Title: Protein levels in human K562 cells with snoRNA gene knockouts, with and without PMA-induced megakaryocytic differentiation (1 to 64 of 518)

K562 is a human chronic myeloid leukaemia cell line with erythroid features that can be pushed toward a megakaryocyte-like state with PMA, a phorbol ester that activates protein kinase C. Here separate K562 lines were each inactivated for one box C/D small nucleolar RNA gene (SNORD91A, SNORD98 or SNORD127), and each line was grown untreated or with PMA. Box C/D snoRNAs typically guide 2'-O-methylation of ribosomal RNA, and the SNORD98 and SNORD127 knockouts act as comparison lines for the SNORD91A knockout.

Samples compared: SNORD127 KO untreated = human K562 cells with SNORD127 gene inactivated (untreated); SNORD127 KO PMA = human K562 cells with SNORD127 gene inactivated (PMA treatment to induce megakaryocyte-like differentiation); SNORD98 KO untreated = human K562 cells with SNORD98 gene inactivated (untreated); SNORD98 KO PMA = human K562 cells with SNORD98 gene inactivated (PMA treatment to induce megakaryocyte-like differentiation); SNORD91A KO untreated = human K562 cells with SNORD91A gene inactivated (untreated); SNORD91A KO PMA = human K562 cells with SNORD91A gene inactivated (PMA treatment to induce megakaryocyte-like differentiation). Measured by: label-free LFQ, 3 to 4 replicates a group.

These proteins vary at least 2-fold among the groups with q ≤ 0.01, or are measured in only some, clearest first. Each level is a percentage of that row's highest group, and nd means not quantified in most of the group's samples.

CD44 antigen (CD44): SNORD127 KO untreated = nd, SNORD127 KO PMA = 100, SNORD98 KO untreated = 3, SNORD98 KO PMA = 69, SNORD91A KO untreated = 3, SNORD91A KO PMA = 86; Arginase-2, mitochondrial (ARG2): SNORD127 KO untreated = nd, SNORD127 KO PMA = 78, SNORD98 KO untreated = 2, SNORD98 KO PMA = 100, SNORD91A KO untreated = 3, SNORD91A KO PMA = 69; Dehydrogenase/reductase SDR family member 2, mitochondrial (DHRS2): SNORD127 KO untreated = 51, SNORD127 KO PMA = 88, SNORD98 KO untreated = 86, SNORD98 KO PMA = 100, SNORD91A KO untreated = 5, SNORD91A KO PMA = 14; Mitochondrial 10-formyltetrahydrofolate dehydrogenase (ALDH1L2): SNORD127 KO untreated = 7, SNORD127 KO PMA = 74, SNORD98 KO untreated = 17, SNORD98 KO PMA = 75, SNORD91A KO untreated = 16, SNORD91A KO PMA = 100; Protein NipSnap homolog 3A (NIPSNAP3A): SNORD127 KO untreated = 7, SNORD127 KO PMA = 100, SNORD98 KO untreated = 11, SNORD98 KO PMA = 75, SNORD91A KO untreated = 13, SNORD91A KO PMA = 93; Acyl-coenzyme A synthetase ACSM3, mitochondrial (ACSM3): SNORD127 KO untreated = 20, SNORD127 KO PMA = 78, SNORD98 KO untreated = 16, SNORD98 KO PMA = 80, SNORD91A KO untreated = 18, SNORD91A KO PMA = 100; Transforming acidic coiled-coil-containing protein 3 (TACC3): SNORD127 KO untreated = 100, SNORD127 KO PMA = 11, SNORD98 KO untreated = 98, SNORD98 KO PMA = 10, SNORD91A KO untreated = 79, SNORD91A KO PMA = 6; Glutamine synthetase (GLUL): SNORD127 KO untreated = 100, SNORD127 KO PMA = 14, SNORD98 KO untreated = 80, SNORD98 KO PMA = 11, SNORD91A KO untreated = 45, SNORD91A KO PMA = 8; Importin subunit alpha-1 (KPNA2): SNORD127 KO untreated = 100, SNORD127 KO PMA = 25, SNORD98 KO untreated = 81, SNORD98 KO PMA = 27, SNORD91A KO untreated = 98, SNORD91A KO PMA = 20; Spectrin alpha chain, non-erythrocytic 1 (SPTAN1): SNORD127 KO untreated = 3, SNORD127 KO PMA = 77, SNORD98 KO untreated = 7, SNORD98 KO PMA = 83, SNORD91A KO untreated = 19, SNORD91A KO PMA = 100; Kinesin-like protein KIF11 (KIF11): SNORD127 KO untreated = 95, SNORD127 KO PMA = 19, SNORD98 KO untreated = 95, SNORD98 KO PMA = 24, SNORD91A KO untreated = 100, SNORD91A KO PMA = 10; Vimentin (VIM): SNORD127 KO untreated = 24, SNORD127 KO PMA = 100, SNORD98 KO untreated = 21, SNORD98 KO PMA = 84, SNORD91A KO untreated = 14, SNORD91A KO PMA = 77; Keratin, type I cytoskeletal 18 (KRT18): SNORD127 KO untreated = 20, SNORD127 KO PMA = 100, SNORD98 KO untreated = 16, SNORD98 KO PMA = 62, SNORD91A KO untreated = 21, SNORD91A KO PMA = 82; Keratin, type I cytoskeletal 19 (KRT19): SNORD127 KO untreated = 22, SNORD127 KO PMA = 100, SNORD98 KO untreated = 19, SNORD98 KO PMA = 84, SNORD91A KO untreated = 19, SNORD91A KO PMA = 83; Gelsolin (GSN): SNORD127 KO untreated = 19, SNORD127 KO PMA = 77, SNORD98 KO untreated = 17, SNORD98 KO PMA = 57, SNORD91A KO untreated = 27, SNORD91A KO PMA = 100; Keratin, type II cytoskeletal 8 (KRT8): SNORD127 KO untreated = 19, SNORD127 KO PMA = 100, SNORD98 KO untreated = 16, SNORD98 KO PMA = 70, SNORD91A KO untreated = 19, SNORD91A KO PMA = 98; Macrophage-capping protein (CAPG): SNORD127 KO untreated = 30, SNORD127 KO PMA = 100, SNORD98 KO untreated = 34, SNORD98 KO PMA = 94, SNORD91A KO untreated = 20, SNORD91A KO PMA = 71; RNA-binding protein NOB1 (NOB1): SNORD127 KO untreated = 100, SNORD127 KO PMA = 30, SNORD98 KO untreated = 90, SNORD98 KO PMA = 29, SNORD91A KO untreated = 85, SNORD91A KO PMA = 22; Tripeptidyl-peptidase 1 (TPP1): SNORD127 KO untreated = 31, SNORD127 KO PMA = 100, SNORD98 KO untreated = 29, SNORD98 KO PMA = 81, SNORD91A KO untreated = 23, SNORD91A KO PMA = 83; Lymphokine-activated killer T-cell-originated protein kinase (PBK): SNORD127 KO untreated = 100, SNORD127 KO PMA = 28, SNORD98 KO untreated = 97, SNORD98 KO PMA = 31, SNORD91A KO untreated = 86, SNORD91A KO PMA = 17; Serpin B9 (SERPINB9): SNORD127 KO untreated = 31, SNORD127 KO PMA = 96, SNORD98 KO untreated = 31, SNORD98 KO PMA = 100, SNORD91A KO untreated = 32, SNORD91A KO PMA = 84; Hydroxymethylglutaryl-CoA synthase, cytoplasmic (HMGCS1): SNORD127 KO untreated = 100, SNORD127 KO PMA = 33, SNORD98 KO untreated = 67, SNORD98 KO PMA = 29, SNORD91A KO untreated = 58, SNORD91A KO PMA = 20; Cathepsin Z (CTSZ): SNORD127 KO untreated = 31, SNORD127 KO PMA = 87, SNORD98 KO untreated = 24, SNORD98 KO PMA = 41, SNORD91A KO untreated = 35, SNORD91A KO PMA = 100; Rho GTPase-activating protein 25 (ARHGAP25): SNORD127 KO untreated = 14, SNORD127 KO PMA = 53, SNORD98 KO untreated = 11, SNORD98 KO PMA = 44, SNORD91A KO untreated = 12, SNORD91A KO PMA = 100; Spectrin beta chain, erythrocytic (SPTB): SNORD127 KO untreated = 72, SNORD127 KO PMA = 21, SNORD98 KO untreated = 54, SNORD98 KO PMA = 15, SNORD91A KO untreated = 100, SNORD91A KO PMA = 54; Transferrin receptor protein 1 (TFRC): SNORD127 KO untreated = 100, SNORD127 KO PMA = 26, SNORD98 KO untreated = 70, SNORD98 KO PMA = 33, SNORD91A KO untreated = 75, SNORD91A KO PMA = 32; Cyclin-dependent kinase 1 (CDK1): SNORD127 KO untreated = 92, SNORD127 KO PMA = 42, SNORD98 KO untreated = 76, SNORD98 KO PMA = 38, SNORD91A KO untreated = 100, SNORD91A KO PMA = 35; Metalloproteinase inhibitor 1 (TIMP1): SNORD127 KO untreated = nd, SNORD127 KO PMA = 100, SNORD98 KO untreated = nd, SNORD98 KO PMA = 75, SNORD91A KO untreated = 17, SNORD91A KO PMA = 94.
Cathepsin B (CTSB): SNORD127 KO untreated = 35, SNORD127 KO PMA = 93, SNORD98 KO untreated = 31, SNORD98 KO PMA = 83, SNORD91A KO untreated = 31, SNORD91A KO PMA = 100; Septin-5 (SEPTIN5): SNORD127 KO untreated = 35, SNORD127 KO PMA = 93, SNORD98 KO untreated = 24, SNORD98 KO PMA = 71, SNORD91A KO untreated = 52, SNORD91A KO PMA = 100; UDP-N-acetylhexosamine pyrophosphorylase (UAP1): SNORD127 KO untreated = 100, SNORD127 KO PMA = 46, SNORD98 KO untreated = 97, SNORD98 KO PMA = 47, SNORD91A KO untreated = 74, SNORD91A KO PMA = 36; Isocitrate dehydrogenase [NADP], mitochondrial (IDH2): SNORD127 KO untreated = 34, SNORD127 KO PMA = 100, SNORD98 KO untreated = 34, SNORD98 KO PMA = 77, SNORD91A KO untreated = 38, SNORD91A KO PMA = 98; Phosphatidylinositol 3,4,5-trisphosphate 5-phosphatase 2 (INPPL1): SNORD127 KO untreated = 24, SNORD127 KO PMA = 100, SNORD98 KO untreated = 35, SNORD98 KO PMA = 82, SNORD91A KO untreated = 36, SNORD91A KO PMA = 74; Solute carrier family 2, facilitated glucose transporter member 1 (SLC2A1): SNORD127 KO untreated = 32, SNORD127 KO PMA = 45, SNORD98 KO untreated = 23, SNORD98 KO PMA = 53, SNORD91A KO untreated = 42, SNORD91A KO PMA = 100; Very long-chain specific acyl-CoA dehydrogenase, mitochondrial (ACADVL): SNORD127 KO untreated = 38, SNORD127 KO PMA = 100, SNORD98 KO untreated = 37, SNORD98 KO PMA = 88, SNORD91A KO untreated = 36, SNORD91A KO PMA = 96; Acid ceramidase (ASAH1): SNORD127 KO untreated = 25, SNORD127 KO PMA = 56, SNORD98 KO untreated = 28, SNORD98 KO PMA = 56, SNORD91A KO untreated = 25, SNORD91A KO PMA = 100; Procathepsin L (CTSL): SNORD127 KO untreated = 24, SNORD127 KO PMA = 100, SNORD98 KO untreated = 27, SNORD98 KO PMA = 77, SNORD91A KO untreated = 26, SNORD91A KO PMA = 93; DNA topoisomerase 2-alpha (TOP2A): SNORD127 KO untreated = 85, SNORD127 KO PMA = 40, SNORD98 KO untreated = 84, SNORD98 KO PMA = 42, SNORD91A KO untreated = 100, SNORD91A KO PMA = 34; Thymidylate synthase (TYMS): SNORD127 KO untreated = 100, SNORD127 KO PMA = 40, SNORD98 KO untreated = 67, SNORD98 KO PMA = 31, SNORD91A KO untreated = 78, SNORD91A KO PMA = 29; Pyruvate kinase PKLR (PKLR): SNORD127 KO untreated = 100, SNORD127 KO PMA = 34, SNORD98 KO untreated = 97, SNORD98 KO PMA = 37, SNORD91A KO untreated = 95, SNORD91A KO PMA = 46; Serine/threonine-protein kinase RIO2 (RIOK2): SNORD127 KO untreated = 100, SNORD127 KO PMA = 32, SNORD98 KO untreated = 84, SNORD98 KO PMA = 31, SNORD91A KO untreated = 78, SNORD91A KO PMA = 28; Nostrin (NOSTRIN): SNORD127 KO untreated = 23, SNORD127 KO PMA = 100, SNORD98 KO untreated = 28, SNORD98 KO PMA = 99, SNORD91A KO untreated = 33, SNORD91A KO PMA = 69; Gamma-enolase (ENO2): SNORD127 KO untreated = 28, SNORD127 KO PMA = 93, SNORD98 KO untreated = 31, SNORD98 KO PMA = 100, SNORD91A KO untreated = 41, SNORD91A KO PMA = 83; Cystathionine gamma-lyase (CTH): SNORD127 KO untreated = 39, SNORD127 KO PMA = 85, SNORD98 KO untreated = 59, SNORD98 KO PMA = 100, SNORD91A KO untreated = 34, SNORD91A KO PMA = 80; Ribonucleoside-diphosphate reductase large subunit (RRM1): SNORD127 KO untreated = 100, SNORD127 KO PMA = 44, SNORD98 KO untreated = 94, SNORD98 KO PMA = 46, SNORD91A KO untreated = 79, SNORD91A KO PMA = 34; Chromosome-associated kinesin KIF4A (KIF4A): SNORD127 KO untreated = 84, SNORD127 KO PMA = 33, SNORD98 KO untreated = 75, SNORD98 KO PMA = 35, SNORD91A KO untreated = 100, SNORD91A KO PMA = 31; Serine dehydratase-like (SDSL): SNORD127 KO untreated = 24, SNORD127 KO PMA = 98, SNORD98 KO untreated = 29, SNORD98 KO PMA = 70, SNORD91A KO untreated = 41, SNORD91A KO PMA = 100; Chromodomain-helicase-DNA-binding protein 2 (CHD2): SNORD127 KO untreated = 28, SNORD127 KO PMA = 90, SNORD98 KO untreated = 29, SNORD98 KO PMA = 87, SNORD91A KO untreated = 24, SNORD91A KO PMA = 100; Protein NDRG2 (NDRG2): SNORD127 KO untreated = 34, SNORD127 KO PMA = 72, SNORD98 KO untreated = 31, SNORD98 KO PMA = 52, SNORD91A KO untreated = 44, SNORD91A KO PMA = 100; Short-chain specific acyl-CoA dehydrogenase, mitochondrial (ACADS): SNORD127 KO untreated = 31, SNORD127 KO PMA = 88, SNORD98 KO untreated = 33, SNORD98 KO PMA = 57, SNORD91A KO untreated = 32, SNORD91A KO PMA = 100; Annexin A4 (ANXA4): SNORD127 KO untreated = 22, SNORD127 KO PMA = 74, SNORD98 KO untreated = 19, SNORD98 KO PMA = 78, SNORD91A KO untreated = 27, SNORD91A KO PMA = 100; Serine/threonine-protein kinase PLK1 (PLK1): SNORD127 KO untreated = 80, SNORD127 KO PMA = 24, SNORD98 KO untreated = 82, SNORD98 KO PMA = 21, SNORD91A KO untreated = 100, SNORD91A KO PMA = 18; Protein LTV1 homolog (LTV1): SNORD127 KO untreated = 100, SNORD127 KO PMA = 32, SNORD98 KO untreated = 82, SNORD98 KO PMA = 31, SNORD91A KO untreated = 73, SNORD91A KO PMA = 29; Kinesin-like protein KIF2C (KIF2C): SNORD127 KO untreated = 100, SNORD127 KO PMA = 42, SNORD98 KO untreated = 87, SNORD98 KO PMA = 41, SNORD91A KO untreated = 96, SNORD91A KO PMA = 31; Putative hydrolase DDAH2 (DDAH2): SNORD127 KO untreated = 33, SNORD127 KO PMA = 100, SNORD98 KO untreated = 28, SNORD98 KO PMA = 72, SNORD91A KO untreated = 29, SNORD91A KO PMA = 95; Oxygen-dependent coproporphyrinogen-III oxidase, mitochondrial (CPOX): SNORD127 KO untreated = 40, SNORD127 KO PMA = 91, SNORD98 KO untreated = 33, SNORD98 KO PMA = 78, SNORD91A KO untreated = 36, SNORD91A KO PMA = 100.
Solute carrier family 2, facilitated glucose transporter member 3 (SLC2A3/SLC2A14): SNORD127 KO untreated = 36, SNORD127 KO PMA = 56, SNORD98 KO untreated = 29, SNORD98 KO PMA = 94, SNORD91A KO untreated = 41, SNORD91A KO PMA = 100; CUGBP Elav-like family member 2 (CELF2): SNORD127 KO untreated = 30, SNORD127 KO PMA = 47, SNORD98 KO untreated = 34, SNORD98 KO PMA = 52, SNORD91A KO untreated = 64, SNORD91A KO PMA = 100; Gem-associated protein 5 (GEMIN5): SNORD127 KO untreated = 100, SNORD127 KO PMA = 32, SNORD98 KO untreated = 85, SNORD98 KO PMA = 37, SNORD91A KO untreated = 87, SNORD91A KO PMA = 31; Telomere-associated protein RIF1 (RIF1): SNORD127 KO untreated = 100, SNORD127 KO PMA = 41, SNORD98 KO untreated = 92, SNORD98 KO PMA = 39, SNORD91A KO untreated = 95, SNORD91A KO PMA = 33; Ribonuclease T2 (RNASET2): SNORD127 KO untreated = 16, SNORD127 KO PMA = 44, SNORD98 KO untreated = 15, SNORD98 KO PMA = 36, SNORD91A KO untreated = 28, SNORD91A KO PMA = 100; Glycerol-3-phosphate dehydrogenase, mitochondrial (GPD2): SNORD127 KO untreated = 36, SNORD127 KO PMA = 100, SNORD98 KO untreated = 36, SNORD98 KO PMA = 77, SNORD91A KO untreated = 42, SNORD91A KO PMA = 91; Acetyl-CoA carboxylase 1 (ACACA): SNORD127 KO untreated = 100, SNORD127 KO PMA = 42, SNORD98 KO untreated = 98, SNORD98 KO PMA = 47, SNORD91A KO untreated = 99, SNORD91A KO PMA = 40; Fatty acid synthase (FASN): SNORD127 KO untreated = 100, SNORD127 KO PMA = 40, SNORD98 KO untreated = 86, SNORD98 KO PMA = 43, SNORD91A KO untreated = 94, SNORD91A KO PMA = 39.

In every knockout line, PMA raises CD44, vimentin, gelsolin, keratins 8, 18 and 19, TIMP1 and lysosomal cathepsins B and Z. Mitotic and proliferation proteins such as TACC3, KIF11, PBK, CDK1 and the transferrin receptor fall, which fits growth arrest during differentiation. DHRS2 is much lower in the SNORD91A knockout than in the other two lines, but each knockout is a separate clone, so differences between lines may reflect clonal variation rather than loss of the snoRNA.